== Proteome of mouse metaphase II oocytes, late 1-cell and late 2-cell embryos across the maternal-to-zygotic transition ==

Ovulated metaphase II oocytes and in vivo–fertilized embryos from B6D2F1 mice were pooled in small groups and profiled with a low-input label-free proteomic workflow. The three stages span the maternal-to-zygotic transition. During this transition the embryo first relies on maternally stored mRNAs and proteins, then clears many of them as its own genome is switched on. In mice, major zygotic genome activation occurs at the 2-cell stage.

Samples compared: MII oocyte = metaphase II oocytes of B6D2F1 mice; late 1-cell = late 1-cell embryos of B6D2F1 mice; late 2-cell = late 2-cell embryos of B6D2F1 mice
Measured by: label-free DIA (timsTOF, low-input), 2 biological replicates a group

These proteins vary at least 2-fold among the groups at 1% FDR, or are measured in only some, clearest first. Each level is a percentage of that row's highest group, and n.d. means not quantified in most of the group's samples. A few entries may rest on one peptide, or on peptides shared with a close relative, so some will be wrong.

gene_name	accession	description	MII oocyte	late 1-cell	late 2-cell
Trim43b	P86448	Tripartite motif-containing protein 43B	<1	100	55
Igf2bp2	Q5SF07	Insulin-like growth factor 2 mRNA-binding protein 2	100	64	2
Lamb1	P02469	Laminin subunit beta-1	100	75	10
Zar1	Q80SU3	Zygote arrest protein 1	100	53	6
Ino80c	Q8BHA0	INO80 complex subunit C	100	n.d.	4
Ccdc117	Q6PB51	Coiled-coil domain-containing protein 117	100	47	7
Ptges3	Q9R0Q7	Prostaglandin E synthase 3	100	35	7
Gatad2a	Q8CHY6	Transcriptional repressor p66 alpha	100	51	7
Prox1	P48437	Prospero homeobox protein 1	8	85	100
Rbpms2	Q8VC52	RNA-binding protein with multiple splicing 2	100	53	10
Mphosph6	Q9D1Q1	M-phase phosphoprotein 6	100	40	11
Ybx3	Q9JKB3	Y-box-binding protein 3	56	100	11
Larp4b	Q6A0A2	La-related protein 4B	100	76	12
Oosp3	G5E8D7	Oocyte-secreted protein 3	100	46	14
Eif4enif1	Q9EST3	Eukaryotic translation initiation factor 4E transporter	100	79	15
Laptm4b	Q91XQ6	Lysosomal-associated transmembrane protein 4B	100	27	10
Hpf1	Q8CFE2	Histone PARylation factor 1	94	100	16
Patl2	A2ARM1	Protein PAT1 homolog 2	100	71	17
Btg4	O70552	Protein BTG4	100	53	16
Sall4	Q8BX22	Sal-like protein 4	100	67	13
Zcchc8	Q9CYA6	Zinc finger CCHC domain-containing protein 8	100	81	19
Sin3a	Q60520	Paired amphipathic helix protein Sin3a	100	39	17
Diras2	Q5PR73	GTP-binding protein Di-Ras2	100	73	18
Gdf9	Q07105	Growth/differentiation factor 9	100	39	19
Upf1	Q9EPU0	Regulator of nonsense transcripts 1	93	100	22
Lsm14b	Q8CGC4	Protein LSM14 homolog B	80	100	22
Ovgp1	Q62010	Oviduct-specific glycoprotein	100	54	22
Fdft1	P53798	Squalene synthase	100	73	20
Astl	Q6HA09	Astacin-like metalloendopeptidase	100	23	25
Lrpap1	P55302	Alpha-2-macroglobulin receptor-associated protein	100	65	20
H1-1	P43275	Histone H1.1	21	32	100
Wee2	Q66JT0	Wee1-like protein kinase 2	100	77	25
Esrp1	Q3US41	Epithelial splicing regulatory protein 1	100	61	23
Map3k19	E9Q3S4	Mitogen-activated protein kinase kinase kinase 19	100	22	31
Vps72	Q62481	Vacuolar protein sorting-associated protein 72 homolog	75	100	21
Plat	P11214	Tissue-type plasminogen activator	100	45	28
Cox16	Q9CR63	Cytochrome c oxidase assembly protein COX16 homolog, mitochondrial	100	91	23
Med20	Q9R0X0	Mediator of RNA polymerase II transcription subunit 20	87	100	22
Zswim3	Q8CFL8	Zinc finger SWIM domain-containing protein 3	100	73	28
Cecr2	E9Q2Z1	Chromatin remodeling regulator CECR2	100	70	29
Map1lc3b	Q9CQV6	Microtubule-associated protein 1 light chain 3 beta	27	25	100
Syf2	Q9D198	Pre-mRNA-splicing factor SYF2	100	65	25
Bmp15	Q9Z0L4	Bone morphogenetic protein 15	100	28	29
Kdsr	Q6GV12	3-ketodihydrosphingosine reductase	100	70	26
Dbil5	O09035	Diazepam-binding inhibitor-like 5	28	100	100
Uggt1	Q6P5E4	UDP-glucose:glycoprotein glucosyltransferase 1	100	76	31
Pttg1	Q9CQJ7	Securin	61	100	26
Smu1	Q3UKJ7	WD40 repeat-containing protein SMU1	100	74	31
Eif4e1b	Q3UTA9	Eukaryotic translation initiation factor 4E type 1B	100	80	33
Ero1b	Q8R2E9	ERO1-like protein beta	100	76	33
Dsn1	Q9CYC5	Kinetochore-associated protein DSN1 homolog	100	92	29
Tmem41b	Q8K1A5	Transmembrane protein 41B	33	100	78
Ybx2	Q9Z2C8	Y-box-binding protein 2	81	100	35
Il17ra	Q60943	Interleukin-17 receptor A	31	70	100
Cpa1	Q7TPZ8	Carboxypeptidase A1	100	70	37
Trim75	Q3UWZ0	Tripartite motif-containing protein 75	100	80	31
Igf2bp3	Q9CPN8	Insulin-like growth factor 2 mRNA-binding protein 3	100	86	32
Dnmt3a	O88508	DNA (cytosine-5)-methyltransferase 3A	100	62	35
Aurkc	O88445	Aurora kinase C	94	100	36
Ccdc6	D3YZP9	Coiled-coil domain-containing protein 6	34	57	100
Ubap2	Q91VX2	Ubiquitin-associated protein 2	100	91	35
Htra1	Q9R118	Serine protease HTRA1	100	42	35
Pmm1	O35621	Phosphomannomutase 1	100	40	38
Depdc7	Q91WS7	DEP domain-containing protein 7	100	70	39
Smc1a	Q9CU62	Structural maintenance of chromosomes protein 1A	38	84	100
Ezhip	B1B0V2	EZH inhibitory protein	42	60	100
Gpx3	P46412	Glutathione peroxidase 3	100	55	40
Chd4	Q6PDQ2	Chromodomain-helicase-DNA-binding protein 4	100	85	39
Kct2	Q8K201	Keratinocyte-associated transmembrane protein 2	100	84	40
H1.8	Q8VIK3	Histone H1.8	100	90	40
Kif20a	P97329	Kinesin-like protein KIF20A	100	50	44
Ankrd17	Q99NH0	Ankyrin repeat domain-containing protein 17	67	100	42
Pcm1	Q9R0L6	Pericentriolar material 1 protein	82	100	43
Asz1	Q8VD46	Ankyrin repeat, SAM and basic leucine zipper domain-containing protein 1	100	72	46

Several oocyte-specific proteins, including maternal-effect and maternal mRNA decay factors, are highest in the MII oocyte and much lower by the late 2-cell stage, fitting the clearance of maternal proteins after fertilization. Examples are Zar1, Btg4, Patl2, Oosp3, the oocyte-secreted growth factor Gdf9, the zona-hardening protease Astl and the oocyte linker histone H1.8. Oviduct-specific glycoprotein is a maternal oviduct secretion that binds the zona pellucida, so its level reflects collection from the oviduct rather than synthesis by the oocyte or embryo.